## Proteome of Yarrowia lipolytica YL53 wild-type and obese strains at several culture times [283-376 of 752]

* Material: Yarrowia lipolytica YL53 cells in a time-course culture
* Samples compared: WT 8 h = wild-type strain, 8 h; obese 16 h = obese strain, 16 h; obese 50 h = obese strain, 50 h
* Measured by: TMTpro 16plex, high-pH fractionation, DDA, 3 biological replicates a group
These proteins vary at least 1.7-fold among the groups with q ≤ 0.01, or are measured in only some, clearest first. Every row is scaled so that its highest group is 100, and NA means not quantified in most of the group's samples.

| gene or accession | description | WT 8 h | obese 16 h | obese 50 h |
| --- | --- | --- | --- | --- |
| YALI_CBS10739_E014930.1 | Note:Similar to RPL8B Large ribosomal subunit protein eL8B (Candida albicans (strain SC5314 / ATCC MYA-2876)) | 94 | 100 | 46 |
| YALI_CBS10739_D001280.1 | Note:Similar to ILV5 Ketol-acid reductoisomerase, mitochondrial (Saccharomyces cerevisiae (strain ATCC 204508 / S288c)) | 100 | 58 | 47 |
| YALI_CBS10739_C010700.1 | Note:Similar to ARO3 Phospho-2-dehydro-3-deoxyheptonate aldolase, phenylalanine-inhibited (Saccharomyces cerevisiae (strain ATCC 204508 / S288c)) | 100 | 79 | 47 |
| YALI_CBS10739_C011590.1 | Note:Similar to CBG21705 Translation machinery-associated protein 7 homolog (Caenorhabditis briggsae) | 100 | 93 | 44 |
| YALI_CBS10739_F008720.1 | Note:Similar to MRPL35 Large ribosomal subunit protein mL38 (Saccharomyces cerevisiae (strain ATCC 204508 / S288c)) | 100 | 64 | 47 |
| ATP23 | Note:Similar to ATP23 Mitochondrial inner membrane protease ATP23 (Yarrowia lipolytica (strain CLIB 122 / E 150)) | 100 | 59 | 43 |
| YALI_CBS10739_E011140.1 | Note:Similar to srs2 ATP-dependent DNA helicase srs2 (Schizosaccharomyces pombe (strain 972 / ATCC 24843)) | 49 | 100 | 33 |
| YALI_CBS10739_C007800.1 | Note:Similar to hapX bZIP transcription factor hapX (Aspergillus fumigatus (strain ATCC MYA-4609 / CBS 101355 / FGSC A1100 / Af293)) | 43 | 100 | 89 |
| YALI_CBS10739_F003640.1 | Note:Similar to lsm2 U6 snRNA-associated Sm-like protein LSm2 (Schizosaccharomyces pombe (strain 972 / ATCC 24843)) | 100 | 46 | 58 |
| YALI_CBS10739_A006870.1 | Note:Protein of unknown function | 100 | 87 | 44 |
| YALI_CBS10739_D006020.1 | Note:Similar to UBX3 UBX domain-containing protein 3 (Saccharomyces cerevisiae (strain ATCC 204508 / S288c)) | 49 | 69 | 100 |
| YALI_CBS10739_C004950.1 | Note:Similar to SDC1 COMPASS component SDC1 (Saccharomyces cerevisiae (strain ATCC 204508 / S288c)) | 100 | 55 | 42 |
| YALI_CBS10739_D008420.1 | Note:Similar to RPS18 Small ribosomal subunit protein uS13 (Candida albicans (strain SC5314 / ATCC MYA-2876)) | 100 | 67 | 46 |
| YALI_CBS10739_E002480.1 | Note:Similar to LYC1 Lysine acetyltransferase (Yarrowia lipolytica (strain CLIB 122 / E 150)) | 100 | 51 | 48 |
| YALI_CBS10739_D003460.1 | Note:Similar to rsm7 Small ribosomal subunit protein uS7m (Schizosaccharomyces pombe (strain 972 / ATCC 24843)) | 100 | 66 | 46 |
| YALI_CBS10739_D003800.1 | Note:Protein of unknown function | 50 | 56 | 100 |
| YALI_CBS10739_C002750.1 | Note:Similar to ANB1 Eukaryotic translation initiation factor 5A (Candida albicans (strain SC5314 / ATCC MYA-2876)) | 100 | 90 | 50 |
| YALI_CBS10739_C000760.1 | Note:Similar to HEM12 Uroporphyrinogen decarboxylase (Saccharomyces cerevisiae (strain ATCC 204508 / S288c)) | 49 | 64 | 100 |
| YALI_CBS10739_B002550.1 | Note:Protein of unknown function | 48 | 68 | 100 |
| YALI_CBS10739_F008500.1 | Note:Similar to SUI3 Eukaryotic translation initiation factor 2 subunit beta (Saccharomyces cerevisiae (strain ATCC 204508 / S288c)) | 100 | 88 | 50 |
| TIF34 | Note:Similar to TIF34 Eukaryotic translation initiation factor 3 subunit I (Yarrowia lipolytica (strain CLIB 122 / E 150)) | 100 | 78 | 47 |
| YALI_CBS10739_E007130.1 | Note:Similar to Vps35 Vacuolar protein sorting-associated protein 35 (Mus musculus) | 49 | 56 | 100 |
| YALI_CBS10739_E011520.1 | Note:Similar to SPAC3H8.02 CRAL-TRIO domain-containing protein C3H8.02 (Schizosaccharomyces pombe (strain 972 / ATCC 24843)) | 51 | 63 | 100 |
| YALI_CBS10739_E013510.1 | Note:Similar to GRX5 Monothiol glutaredoxin-5, mitochondrial (Lachancea kluyveri) | 100 | 70 | 39 |
| RCF1 | Note:Similar to RCF1 Respiratory supercomplex factor 1, mitochondrial (Yarrowia lipolytica (strain CLIB 122 / E 150)) | 45 | 46 | 100 |
| SAC1 | Note:Similar to SAC1 Phosphatidylinositol-3-phosphatase SAC1 (Saccharomyces cerevisiae (strain ATCC 204508 / S288c)) | 50 | 60 | 100 |
| YALI_CBS10739_E003650.1 | Note:Similar to dad-1 Dolichyl-diphosphooligosaccharide--protein glycosyltransferase subunit dad-1 (Caenorhabditis elegans) | 49 | 72 | 100 |
| YALI_CBS10739_A001260.1 | Note:Similar to GAS3 Probable 1,3-beta-glucanosyltransferase GAS3 (Saccharomyces cerevisiae (strain ATCC 204508 / S288c)) | 40 | 63 | 100 |
| YALI_CBS10739_F009040.2 | Note:Similar to GDE1 Glycerophosphocholine phosphodiesterase GDE1 (Candida albicans (strain SC5314 / ATCC MYA-2876)) | 41 | 90 | 100 |
| YALI_CBS10739_C002220.1 | Note:Similar to SPBC1773.03c Uncharacterized aminotransferase C1771.03c (Schizosaccharomyces pombe (strain 972 / ATCC 24843)) | 47 | 43 | 100 |
| YALI_CBS10739_D004230.1 | Note:Similar to RPL23A Large ribosomal subunit protein uL14 (Candida albicans (strain SC5314 / ATCC MYA-2876)) | 100 | 79 | 47 |
| YALI_CBS10739_D005660.1 | Note:Similar to RPS24A Small ribosomal subunit protein eS24A (Saccharomyces cerevisiae (strain ATCC 204508 / S288c)) | 99 | 100 | 49 |
| YALI_CBS10739_C005930.1 | Note:Similar to PACTB Acetyl-CoA acetyltransferase IB (Candida tropicalis) | 100 | 73 | 46 |
| YALI_CBS10739_D008410.1 | Note:Similar to RPC17 DNA-directed RNA polymerase III subunit RPC9 (Saccharomyces cerevisiae (strain ATCC 204508 / S288c)) | 100 | 64 | 47 |
| YALI_CBS10739_D008920.1 | Note:Similar to ams1 Alpha-mannosidase (Schizosaccharomyces pombe (strain 972 / ATCC 24843)) | 49 | 48 | 100 |
| YALI_CBS10739_E009780.1 | Note:Protein of unknown function | 100 | 62 | 46 |
| EGD2 | Note:Similar to EGD2 Nascent polypeptide-associated complex subunit alpha (Yarrowia lipolytica (strain CLIB 122 / E 150)) | 80 | 100 | 48 |
| YALI_CBS10739_E004370.1 | Note:Similar to LCP5 U3 small nucleolar ribonucleoprotein protein LCP5 (Saccharomyces cerevisiae (strain ATCC 204508 / S288c)) | 100 | 67 | 48 |
| YALI_CBS10739_C004850.1 | Note:Similar to HSP10 10 kDa heat shock protein, mitochondrial (Saccharomyces cerevisiae (strain ATCC 204508 / S288c)) | 100 | 73 | 46 |
| YALI_CBS10739_E013880.1 | Note:Similar to Shq1 Protein SHQ1 homolog (Mus musculus) | 44 | 60 | 100 |
| YALI_CBS10739_D011360.1 | Note:Similar to hmgA Homogentisate 1,2-dioxygenase hmgA (Aspergillus fumigatus (strain ATCC MYA-4609 / CBS 101355 / FGSC A1100 / Af293)) | 100 | 45 | 49 |
| YALI_CBS10739_E005180.1 | Note:Similar to CCL7 Probable CoA ligase CCL7 (Humulus lupulus) | 100 | 62 | 49 |
| YALI_CBS10739_A002960.1 | Note:Similar to pop1 WD repeat-containing protein pop1 (Schizosaccharomyces pombe (strain 972 / ATCC 24843)) | 51 | 64 | 100 |
| YALI_CBS10739_C010540.1 | Note:Similar to YOL057W Probable dipeptidyl peptidase 3 (Saccharomyces cerevisiae (strain ATCC 204508 / S288c)) | 100 | 53 | 50 |
| ATP20 | Note:Similar to ATP20 ATP synthase subunit g, mitochondrial (Yarrowia lipolytica (strain CLIB 122 / E 150)) | 100 | 47 | 67 |
| YALI_CBS10739_A002910.1 | Note:Similar to btb1 BTB/POZ domain-containing protein 1 (Schizosaccharomyces pombe (strain 972 / ATCC 24843)) | 95 | 100 | 48 |
| YALI_CBS10739_C009260.1 | Note:Similar to YBR242W 5'-deoxynucleotidase YBR242W (Saccharomyces cerevisiae (strain ATCC 204508 / S288c)) | 100 | 61 | 39 |
| YALI_CBS10739_F002150.1 | Note:Similar to bkdB 2-oxoisovalerate dehydrogenase subunit beta, mitochondrial (Dictyostelium discoideum) | 100 | 48 | 47 |
| YALI_CBS10739_C000220.1 | Note:Similar to PAB1 Polyadenylate-binding protein, cytoplasmic and nuclear (Yarrowia lipolytica (strain CLIB 122 / E 150)) | 100 | 88 | 51 |
| YALI_CBS10739_B005350.1 | Note:Similar to Ano10 Anoctamin-10 (Mus musculus) | 50 | 73 | 100 |
| YALI_CBS10739_E008720.1 | Note:Similar to RPL26B Large ribosomal subunit protein uL24B (Saccharomyces cerevisiae (strain ATCC 204508 / S288c)) | 100 | 96 | 50 |
| UBC2 | Note:Similar to UBC2 Ubiquitin-conjugating enzyme E2 2 (Yarrowia lipolytica (strain CLIB 122 / E 150)) | 100 | 66 | 47 |
| YALI_CBS10739_B001540.1 | Note:Similar to Ist1 IST1 homolog (Mus musculus) | 51 | 67 | 100 |
| YALI_CBS10739_B003490.1 | Note:Similar to BUD3 Bud site selection protein 3 homolog (Eremothecium gossypii (strain ATCC 10895 / CBS 109.51 / FGSC 9923 / NRRL Y-1056)) | 71 | 100 | 43 |
| YALI_CBS10739_C002760.1 | Note:Protein of unknown function | 50 | 76 | 100 |
| YALI_CBS10739_C002110.1 | Note:Similar to GRX2 Glutaredoxin-2 (Saccharomyces cerevisiae (strain ATCC 204508 / S288c)) | 100 | 46 | 38 |
| YALI_CBS10739_D008150.1 | Note:Protein of unknown function | 100 | 64 | 45 |
| YALI_CBS10739_C004200.1 | Note:Protein of unknown function | 40 | 55 | 100 |
| YALI_CBS10739_B000910.1 | Note:Similar to YMR196W Uncharacterized protein YMR196W (Saccharomyces cerevisiae (strain ATCC 204508 / S288c)) | 47 | 69 | 100 |
| YALI_CBS10739_D011200.1 | Note:Protein of unknown function | 41 | 66 | 100 |
| YALI_CBS10739_B002730.1 | Note:Similar to vps66 Putative lysophosphatidic acid:oleoyl-CoA acyltransferase (Schizosaccharomyces pombe (strain 972 / ATCC 24843)) | 49 | 62 | 100 |
| YALI_CBS10739_A004400.1 | Note:Similar to SPAC57A7.05 Uncharacterized protein C57A7.05 (Schizosaccharomyces pombe (strain 972 / ATCC 24843)) | 45 | 80 | 100 |
| YALI_CBS10739_C002470.1 | Note:Similar to TMA10 Translation machinery-associated protein 10 (Saccharomyces cerevisiae (strain ATCC 204508 / S288c)) | 71 | 100 | 44 |
| YALI_CBS10739_E000290.1 | Note:Protein of unknown function | 51 | 54 | 100 |
| YALI_CBS10739_D006920.1 | Note:Similar to fma1 Methionine aminopeptidase 1 (Schizosaccharomyces pombe (strain 972 / ATCC 24843)) | 100 | 71 | 46 |
| YALI_CBS10739_E014690.1 | Note:Similar to RPL20B Large ribosomal subunit protein eL20 (Candida albicans (strain SC5314 / ATCC MYA-2876)) | 100 | 75 | 49 |
| YALI_CBS10739_E012130.1 | Note:Protein of unknown function | 100 | 76 | 49 |
| YALI_CBS10739_F007480.1 | Note:Similar to AREA Nitrogen regulatory protein areA (Gibberella fujikuroi) | 64 | 100 | 33 |
| THI4 | Note:Similar to THI4 Thiamine thiazole synthase (Yarrowia lipolytica (strain CLIB 122 / E 150)) | 37 | 37 | 100 |
| YALI_CBS10739_E007990.1 | Note:Protein of unknown function | 39 | 57 | 100 |
| YALI_CBS10739_F004330.1 | Note:Similar to MRPL9 Large ribosomal subunit protein uL3m (Saccharomyces cerevisiae (strain ATCC 204508 / S288c)) | 100 | 80 | 52 |
| YALI_CBS10739_E006880.1 | Note:Similar to XPT1 Xanthine phosphoribosyltransferase 1 (Saccharomyces cerevisiae (strain ATCC 204508 / S288c)) | 100 | 61 | 46 |
| YALI_CBS10739_E011270.1 | Note:Similar to rpc19 DNA-directed RNA polymerases I and III subunit RPAC2 (Schizosaccharomyces pombe (strain 972 / ATCC 24843)) | 100 | 73 | 48 |
| YALI_CBS10739_F004420.1 | Note:Similar to mlo2 Protein mlo2 (Schizosaccharomyces pombe (strain 972 / ATCC 24843)) | 100 | 67 | 38 |
| YALI_CBS10739_C004570.1 | Note:Similar to hhfB Histone H4.2 (Emericella nidulans (strain FGSC A4 / ATCC 38163 / CBS 112.46 / NRRL 194 / M139)) | 49 | 49 | 100 |
| YALI_CBS10739_D000520.1 | Note:Similar to BAT1 Branched-chain-amino-acid aminotransferase, mitochondrial (Saccharomyces cerevisiae (strain ATCC 204508 / S288c)) | 100 | 57 | 51 |
| YALI_CBS10739_D005110.1 | Note:Similar to GRP2 Putative NADPH-dependent methylglyoxal reductase GRP2 (Candida albicans (strain SC5314 / ATCC MYA-2876)) | 49 | 55 | 100 |
| YALI_CBS10739_F008560.1 | Note:Similar to tyw1 S-adenosyl-L-methionine-dependent tRNA 4-demethylwyosine synthase (Schizosaccharomyces pombe (strain 972 / ATCC 24843)) | 100 | 48 | 53 |
| YALI_CBS10739_C010720.1 | Note:Protein of unknown function | 100 | 75 | 50 |
| YALI_CBS10739_E001920.1 | Note:Similar to SPBP8B7.18c Putative hydroxymethylpyrimidine/phosphomethylpyrimidine kinase 2 (Schizosaccharomyces pombe (strain 972 / ATCC 24843)) | 50 | 52 | 100 |
| YALI_CBS10739_D002830.1 | Note:Similar to TMA46 Translation machinery-associated protein 46 (Saccharomyces cerevisiae (strain ATCC 204508 / S288c)) | 81 | 100 | 50 |
| YALI_CBS10739_E015700.1 | Note:Similar to oxct1 Probable succinyl-CoA:3-ketoacid coenzyme A transferase, mitochondrial (Dictyostelium discoideum) | 100 | 47 | 56 |
| YALI_CBS10739_D009810.1 | Note:Similar to TOP2 DNA topoisomerase 2 (Meyerozyma guilliermondii (strain ATCC 6260 / CBS 566 / DSM 6381 / JCM 1539 / NBRC 10279 / NRRL Y-324)) | 100 | 69 | 49 |
| YALI_CBS10739_D008930.1 | Note:Protein of unknown function | 100 | 76 | 51 |
| CLU1 | Note:Similar to CLU1 Clustered mitochondria protein homolog (Yarrowia lipolytica (strain CLIB 122 / E 150)) | 100 | 73 | 52 |
| YALI_CBS10739_D009640.1 | Note:Similar to POM33 Pore membrane protein of 33 kDa (Saccharomyces cerevisiae (strain ATCC 204508 / S288c)) | 49 | 54 | 100 |
| YALI_CBS10739_C004740.1 | Note:Protein of unknown function | 46 | 66 | 100 |
| YALI_CBS10739_C002020.1 | Note:Similar to SPCC569.07 Aromatic amino acid aminotransferase C569.07 (Schizosaccharomyces pombe (strain 972 / ATCC 24843)) | 51 | 48 | 100 |
| YALI_CBS10739_F001730.1 | Note:Similar to IDI1 Isopentenyl-diphosphate delta-isomerase IDI1 (Gibberella zeae (strain ATCC MYA-4620 / CBS 123657 / FGSC 9075 / NRRL 31084 / PH-1)) | 100 | 73 | 53 |
| CCP1 | Note:Similar to CCP1 Cytochrome c peroxidase, mitochondrial (Yarrowia lipolytica (strain CLIB 122 / E 150)) | 100 | 74 | 48 |
| YALI_CBS10739_E008100.1 | Note:Similar to rps2602 Small ribosomal subunit protein eS26B (Schizosaccharomyces pombe (strain 972 / ATCC 24843)) | 100 | 72 | 47 |
| YALI_CBS10739_E003400.1 | Note:Protein of unknown function | 100 | 71 | 45 |
| YALI_CBS10739_E010990.1 | Note:Similar to REX2 Oligoribonuclease, mitochondrial (Saccharomyces cerevisiae (strain ATCC 204508 / S288c)) | 100 | 82 | 48 |
| YALI_CBS10739_E013520.1 | Note:Similar to ATG44 Mitofissin (Saccharomyces cerevisiae (strain ATCC 204508 / S288c)) | 47 | 58 | 100 |